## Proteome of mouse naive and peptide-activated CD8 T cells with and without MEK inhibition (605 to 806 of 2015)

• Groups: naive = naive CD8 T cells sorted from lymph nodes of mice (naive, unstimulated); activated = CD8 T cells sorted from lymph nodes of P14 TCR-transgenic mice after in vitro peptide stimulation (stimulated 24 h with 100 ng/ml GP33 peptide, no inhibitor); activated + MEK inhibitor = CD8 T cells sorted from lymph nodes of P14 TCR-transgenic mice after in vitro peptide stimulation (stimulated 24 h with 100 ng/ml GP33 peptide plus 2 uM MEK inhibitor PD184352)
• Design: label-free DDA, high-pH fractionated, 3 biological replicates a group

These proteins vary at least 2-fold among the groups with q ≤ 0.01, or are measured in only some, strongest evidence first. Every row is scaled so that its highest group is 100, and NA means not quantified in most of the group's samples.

| Gene | Description | naive | activated | activated + MEK inhibitor |
| --- | --- | --- | --- | --- |
| Glrx3 | Glutaredoxin-3 | 30 | 93 | 100 |
| Dimt1 | Dimethyladenosine transferase | 31 | 100 | 68 |
| Cep135 | Centrosomal protein of 135 kDa | 100 | 29 | 30 |
| Fh | Fumarate hydratase, mitochondrial | 31 | 78 | 100 |
| Apmap | Adipocyte plasma membrane-associated protein | 100 | 29 | 37 |
| Ldha | L-lactate dehydrogenase A chain | 34 | 100 | 100 |
| Stag1 | Cohesin subunit SA-1 | 100 | 31 | 37 |
| Cisd2 | CDGSH iron-sulfur domain-containing protein 2 | 21 | 100 | 87 |
| Grap2 | GRB2-related adaptor protein 2 | 100 | 35 | 33 |
| Ago1 | Protein argonaute-1 | 100 | 31 | 36 |
| Rabggta | Geranylgeranyl transferase type-2 subunit alpha | 19 | 100 | 62 |
| Rbm42 | RNA-binding protein 42 | 100 | 31 | 21 |
| Map4k1 | Mitogen-activated protein kinase kinase kinase kinase 1 | 100 | 44 | 30 |
| Ccdc43 | Coiled-coil domain-containing protein 43 | 100 | 33 | 30 |
| Ggt1 | Glutathione hydrolase 1 proenzyme | 100 | 12 | 13 |
| Bax | Apoptosis regulator BAX | 32 | 90 | 100 |
| Unc13d | Protein unc-13 homolog D | 100 | 26 | 27 |
| Psmd8 | 26S proteasome non-ATPase regulatory subunit 8 | 30 | 100 | 100 |
| Aacs | Acetoacetyl-CoA synthetase | 25 | 100 | 95 |
| Usp10 | Ubiquitin carboxyl-terminal hydrolase 10 | 28 | 100 | 69 |
| Brd9 | Bromodomain-containing protein 9 | 100 | 29 | 28 |
| Limd1 | LIM domain-containing protein 1 | 26 | 90 | 100 |
| Ppia | Peptidyl-prolyl cis-trans isomerase A | 29 | 98 | 100 |
| Pdia4 | Protein disulfide-isomerase A4 | 31 | 86 | 100 |
| Rps27a/Ubb/Ubc | Ubiquitin-ribosomal protein eS31 fusion protein | 100 | 41 | 31 |
| Ythdf2 | YTH domain-containing family protein 2 | 24 | 100 | 89 |
| Rpl10a | Large ribosomal subunit protein uL1 | 32 | 100 | 96 |
| Nherf1 | Na(+)/H(+) exchange regulatory cofactor NHE-RF1 | 100 | 35 | 32 |
| Rbm25 | RNA-binding protein 25 | 100 | 44 | 30 |
| Uvssa | UV-stimulated scaffold protein A | 100 | 17 | 23 |
| Ccm2 | Cerebral cavernous malformations protein 2 homolog | 100 | 31 | 46 |
| Pfkp | ATP-dependent 6-phosphofructokinase, platelet type | 30 | 100 | 79 |
| Eprs1 | Bifunctional glutamate/proline--tRNA ligase | 34 | 100 | 91 |
| Hspa5 | Endoplasmic reticulum chaperone BiP | 33 | 100 | 91 |
| Ranbp1 | Ran-specific GTPase-activating protein | 20 | 100 | 96 |
| Atxn2l | Ataxin-2-like protein | 30 | 100 | 95 |
| Ptges3 | Prostaglandin E synthase 3 | 33 | 100 | 86 |
| Thrap3 | Thyroid hormone receptor-associated protein 3 | 100 | 35 | 35 |
| Pgm2 | Phosphopentomutase | 100 | 36 | 33 |
| Polr1e | DNA-directed RNA polymerase I subunit RPA49 | 26 | 100 | 72 |
| Sltm | SAFB-like transcription modulator | 100 | 36 | 35 |
| Cwc15 | Spliceosome-associated protein CWC15 homolog | 100 | 31 | 22 |
| Rexo2 | Oligoribonuclease, mitochondrial | 28 | 86 | 100 |
| Rps27l | Small ribosomal subunit protein eS27-like | 28 | 100 | 86 |
| Arhgef1 | Rho guanine nucleotide exchange factor 1 | 100 | 36 | 30 |
| Tcof1 | Treacle protein | 100 | 34 | 36 |
| Add3 | Gamma-adducin | 100 | 34 | 53 |
| Lmnb1 | Lamin-B1 | 100 | 31 | 38 |
| Fyb1 | FYN-binding protein 1 | 100 | 27 | 42 |
| Ube2q1 | Ubiquitin-conjugating enzyme E2 Q1 | 30 | 100 | 79 |
| Dhx33 | ATP-dependent RNA helicase DHX33 | 28 | 100 | 74 |
| Dpy19l1 | Protein C-mannosyl-transferase DPY19L1 | 100 | 25 | 38 |
| Ptpn22 | Tyrosine-protein phosphatase non-receptor type 22 | 29 | 60 | 100 |
| Pik3cd | Phosphatidylinositol 4,5-bisphosphate 3-kinase catalytic subunit delta isoform | 100 | 35 | 38 |
| Heatr5b | HEAT repeat-containing protein 5B | 24 | 79 | 100 |
| Spcs3 | Signal peptidase complex subunit 3 | 28 | 95 | 100 |
| Rps10 | Small ribosomal subunit protein eS10 | 22 | 100 | 89 |
| H3c1 | Histone H3.1 | 100 | 15 | 19 |
| Tdrd3 | Tudor domain-containing protein 3 | 29 | 84 | 100 |
| Sf3b4 | Splicing factor 3B subunit 4 | 32 | 81 | 100 |
| Commd4 | COMM domain-containing protein 4 | 22 | 77 | 100 |
| Znf106 | Zinc finger protein 106 | 21 | 100 | 75 |
| Dctn5 | Dynactin subunit 5 | 27 | 97 | 100 |
| Polr1d | DNA-directed RNA polymerases I and III subunit RPAC2 | 23 | 100 | 67 |
| Wls | Protein wntless homolog | 100 | NA | 24 |
| Lcp2 | Lymphocyte cytosolic protein 2 | 100 | 51 | 34 |
| Haus3 | HAUS augmin-like complex subunit 3 | 17 | 69 | 100 |
| Tagap | T-cell activation Rho GTPase-activating protein | NA | 100 | 29 |
| Crybg1 | Crystallin beta-gamma domain containing 1 | 17 | 56 | 100 |
| Tmem209 | Transmembrane protein 209 | 31 | 100 | 84 |
| Setd3 | Actin-histidine N-methyltransferase | 32 | 82 | 100 |
| Srfbp1 | Serum response factor-binding protein 1 | 28 | 100 | 83 |
| Sqor | Sulfide:quinone oxidoreductase, mitochondrial | 100 | 14 | 48 |
| Ears2 | Nondiscriminating glutamyl-tRNA synthetase EARS2, mitochondrial | 100 | 25 | 28 |
| Rflnb | Refilin-B | 100 | 20 | NA |
| Map4 | Microtubule-associated protein 4 | 28 | 63 | 100 |
| Tbc1d1 | TBC1 domain family member 1 | 100 | 33 | 37 |
| Myo1f | Unconventional myosin-If | 100 | 28 | 30 |
| Hdgfl2 | Hepatoma-derived growth factor-related protein 2 | 100 | 29 | 33 |
| Nudcd3 | NudC domain-containing protein 3 | 29 | 97 | 100 |
| Cisd1 | CDGSH iron-sulfur domain-containing protein 1 | 11 | 100 | 69 |
| Ifrd1 | Interferon-related developmental regulator 1 | 75 | 100 | 27 |
| Czib | CXXC motif containing zinc binding protein | 100 | 29 | 26 |
| Naa10 | N-alpha-acetyltransferase 10 | 24 | 83 | 100 |
| Znf22 | Zinc finger protein 22 | 100 | 28 | 27 |
| Bag6 | Large proline-rich protein BAG6 | 19 | 95 | 100 |
| Yy1 | Transcriptional repressor protein YY1 | 100 | 28 | 32 |
| Ube2v1 | Ubiquitin-conjugating enzyme E2 variant 1 | 33 | 100 | 99 |
| Wbp2 | WW domain-binding protein 2 | 100 | 22 | 28 |
| Itgal | Integrin alpha-L | 100 | 46 | 33 |
| Rps6ka5 | Ribosomal protein S6 kinase alpha-5 | 100 | 27 | 26 |
| Eif4g1 | Eukaryotic translation initiation factor 4 gamma 1 | 33 | 100 | 83 |
| Paics | Bifunctional phosphoribosylaminoimidazole carboxylase/phosphoribosylaminoimidazole succinocarboxamide synthetase | 33 | 100 | 98 |
| Septin11 | Septin-11 | 37 | 100 | 95 |
| Cul2 | Cullin-2 | 29 | 93 | 100 |
| Pias4 | E3 SUMO-protein ligase PIAS4 | 27 | 100 | 87 |
| Vcp | Transitional endoplasmic reticulum ATPase | 35 | 100 | 85 |
| Pa2g4 | Proliferation-associated protein 2G4 | 36 | 100 | 92 |
| Aimp2 | Aminoacyl tRNA synthase complex-interacting multifunctional protein 2 | 23 | 100 | 68 |
| Gbp2 | Guanylate-binding protein 2 | 29 | 51 | 100 |
| Eif2s3x | Eukaryotic translation initiation factor 2 subunit 3, X-linked | 30 | 100 | 86 |
| Tap2 | Antigen peptide transporter 2 | 100 | 32 | 43 |
| Agfg1 | Arf-GAP domain and FG repeat-containing protein 1 | 32 | 58 | 100 |
| Nubp1 | Cytosolic Fe-S cluster assembly factor NUBP1 | 25 | 100 | 77 |
| Ddx46 | Probable ATP-dependent RNA helicase DDX46 | 100 | 36 | 38 |
| Wbp4 | WW domain-binding protein 4 | 30 | 100 | 91 |
| Sp2 | Transcription factor Sp2 | 100 | 34 | 38 |
| Shoc2 | Leucine-rich repeat protein SHOC-2 | 30 | 91 | 100 |
| Hspd1 | 60 kDa heat shock protein, mitochondrial | 36 | 100 | 84 |
| Impa1 | Inositol monophosphatase 1 | 100 | 34 | 31 |
| Wdr44 | WD repeat-containing protein 44 | 100 | 27 | 34 |
| Dnaja1 | DnaJ homolog subfamily A member 1 | 100 | 46 | 34 |
| Ggct | Gamma-glutamylcyclotransferase | 100 | 28 | 39 |
| Dgkz | Diacylglycerol kinase zeta | 100 | 30 | 37 |
| Agap2 | Arf-GAP with GTPase, ANK repeat and PH domain-containing protein 2 | 100 | 31 | 36 |
| Map2k2 | Dual specificity mitogen-activated protein kinase kinase 2 | 100 | 36 | 32 |
| Ilkap | Integrin-linked kinase-associated serine/threonine phosphatase 2C | 100 | 34 | 31 |
| Guk1 | Guanylate kinase | 30 | 91 | 100 |
| Supt5h | Transcription elongation factor SPT5 | 100 | 39 | 34 |
| Tnrc6b | Trinucleotide repeat-containing gene 6B protein | 21 | 100 | 79 |
| Strbp | Spermatid perinuclear RNA-binding protein | 21 | 100 | 85 |
| Acly | ATP-citrate synthase | 29 | 100 | 84 |
| Mcts1 | Malignant T-cell-amplified sequence 1 | 31 | 100 | 100 |
| Phgdh | D-3-phosphoglycerate dehydrogenase | 31 | 100 | 89 |
| Bach2 | Transcription regulator protein BACH2 | 33 | 100 | 66 |
| Cog3 | Conserved oligomeric Golgi complex subunit 3 | 30 | 89 | 100 |
| Mdn1 | Midasin | 36 | 100 | 79 |
| Pfdn2 | Prefoldin subunit 2 | 18 | 100 | 93 |
| Pcnt | Pericentrin | 28 | 87 | 100 |
| Pcbp1 | Poly(rC)-binding protein 1 | 28 | 100 | 78 |
| Orc3 | Origin recognition complex subunit 3 | 34 | 100 | 77 |
| Arpc1b | Actin-related protein 2/3 complex subunit 1B | 100 | 46 | 34 |
| Rrp8 | Ribosomal RNA-processing protein 8 | 34 | 100 | 68 |
| Glb1 | Beta-galactosidase | 100 | 27 | 27 |
| Coro7 | Coronin-7 | 100 | 37 | 35 |
| Btf3 | Transcription factor BTF3 | 24 | 100 | 94 |
| Rps6ka4 | Ribosomal protein S6 kinase alpha-4 | 100 | 30 | 37 |
| Pds5b | Sister chromatid cohesion protein PDS5 homolog B | 100 | 37 | 39 |
| H3c2 | Histone H3.2 | 100 | 16 | 19 |
| Prmt3 | Protein arginine N-methyltransferase 3 | 35 | 95 | 100 |
| Znf330 | Zinc finger protein 330 | 31 | 100 | 60 |
| Mvp | Major vault protein | 30 | 65 | 100 |
| Snrpb2 | U2 small nuclear ribonucleoprotein B'' | 29 | 93 | 100 |
| Tnfsf11 | Tumor necrosis factor ligand superfamily member 11 | NA | 100 | 23 |
| Rgs14 | Regulator of G-protein signaling 14 | 100 | 31 | 38 |
| Ahnak | AHNAK nucleoprotein | 25 | 83 | 100 |
| Slc25a5 | ADP/ATP translocase 2 | 100 | 34 | 35 |
| Cad | Multifunctional protein CAD | 36 | 100 | 79 |
| Pi4ka | Phosphatidylinositol 4-kinase alpha | 36 | 100 | 95 |
| Fau | Ubiquitin-like FUBI-ribosomal protein eS30 fusion protein | 34 | 100 | 88 |
| Hsd17b12 | Very-long-chain 3-oxoacyl-CoA reductase | 36 | 97 | 100 |
| Dhrs4 | Dehydrogenase/reductase SDR family member 4 | 100 | 37 | 34 |
| Os9 | Protein OS-9 | 24 | 74 | 100 |
| Thumpd2 | U6 snRNA (guanine-N(2))-methyltransferase THUMPD2 | 100 | 33 | 34 |
| Wdr6 | tRNA (34-2'-O)-methyltransferase regulator WDR6 | 34 | 80 | 100 |
| Tgtp1/Tgtp2 | T-cell-specific guanine nucleotide triphosphate-binding protein 1 | 39 | 36 | 100 |
| Sirt2 | NAD-dependent protein deacetylase sirtuin-2 | 35 | 100 | 94 |
| U2af2 | Splicing factor U2AF 65 kDa subunit | 34 | 95 | 100 |
| Taok3 | Serine/threonine-protein kinase TAO3 | 100 | 33 | 37 |
| Fmnl1 | Formin-like protein 1 | 100 | 39 | 34 |
| Usp3 | Ubiquitin carboxyl-terminal hydrolase 3 | 100 | 36 | 34 |
| Dock2 | Dedicator of cytokinesis protein 2 | 100 | 36 | 47 |
| Irf8 | Interferon regulatory factor 8 | NA | 100 | 32 |
| Ipo7 | Importin-7 | 27 | 100 | 70 |
| Hnrnpa0 | Heterogeneous nuclear ribonucleoprotein A0 | 100 | 40 | 35 |
| Cyth1 | Cytohesin-1 | 100 | 31 | 38 |
| Arhgdia | Rho GDP-dissociation inhibitor 1 | 100 | 31 | 38 |
| Rnaseh2a | Ribonuclease H2 subunit A | 29 | 100 | 75 |
| Arpc2 | Actin-related protein 2/3 complex subunit 2 | 100 | 34 | 35 |
| Papss2 | Bifunctional 3'-phosphoadenosine 5'-phosphosulfate synthase 2 | NA | 16 | 100 |
| Dynlrb1 | Dynein light chain roadblock-type 1 | 17 | 86 | 100 |
| Rbm45 | RNA-binding protein 45 | 27 | 100 | 94 |
| Vav1 | Proto-oncogene vav | 100 | 37 | 38 |
| Plcb2 | 1-phosphatidylinositol 4,5-bisphosphate phosphodiesterase beta-2 | 100 | 31 | 35 |
| Nme1 | Nucleoside diphosphate kinase A | 30 | 96 | 100 |
| Aftph | Aftiphilin | 26 | 56 | 100 |
| Rcc1 | Regulator of chromosome condensation | 100 | 52 | 33 |
| Mtpap | Poly(A) RNA polymerase, mitochondrial | 28 | 100 | 79 |
| Eif2a | Eukaryotic translation initiation factor 2A | 38 | 100 | 85 |
| Eif3j1/Eif3j2 | Eukaryotic translation initiation factor 3 subunit J-A | 35 | 100 | 93 |
| Trim25 | E3 ubiquitin/ISG15 ligase TRIM25 | 37 | 100 | 98 |
| Plek | Pleckstrin | NA | 100 | 31 |
| Bcl7b | B-cell CLL/lymphoma 7 protein family member B | 100 | 37 | 29 |
| Foxk1 | Forkhead box protein K1 | 32 | 100 | 100 |
| Arl2 | ADP-ribosylation factor-like protein 2 | 18 | 100 | 60 |
| Gimap4 | GTPase IMAP family member 4 | 100 | 34 | 44 |
| Sdad1 | Protein SDA1 homolog | 35 | 100 | 83 |
| Marf1 | Meiosis regulator and mRNA stability factor 1 | 29 | 67 | 100 |
| Hsph1 | Heat shock protein 105 kDa | 35 | 100 | 75 |
| Mcm4 | DNA replication licensing factor MCM4 | 35 | 86 | 100 |
| Trim30a | Tripartite motif-containing protein 30A | 32 | 99 | 100 |
| Atp6v1c1 | V-type proton ATPase subunit C 1 | 32 | 84 | 100 |
| Zbtb14 | Zinc finger and BTB domain-containing protein 14 | 100 | 24 | 34 |
| Ncf1 | Neutrophil cytosol factor 1 | 31 | 43 | 100 |
| Mcl1 | Induced myeloid leukemia cell differentiation protein Mcl-1 homolog | 36 | 100 | 91 |
| Ppib | Peptidyl-prolyl cis-trans isomerase B | 37 | 87 | 100 |
| Ltn1 | E3 ubiquitin-protein ligase listerin | 32 | 100 | 91 |
| Vezf1 | Vascular endothelial zinc finger 1 | 100 | 29 | 31 |
| Gnl2 | Nucleolar GTP-binding protein 2 | 32 | 100 | 89 |
| Ncln | BOS complex subunit NCLN | 29 | 100 | 76 |
| Epc1 | Enhancer of polycomb homolog 1 | 100 | 34 | 41 |
| Hint1 | Adenosine 5'-monophosphoramidase HINT1 | 24 | 100 | 98 |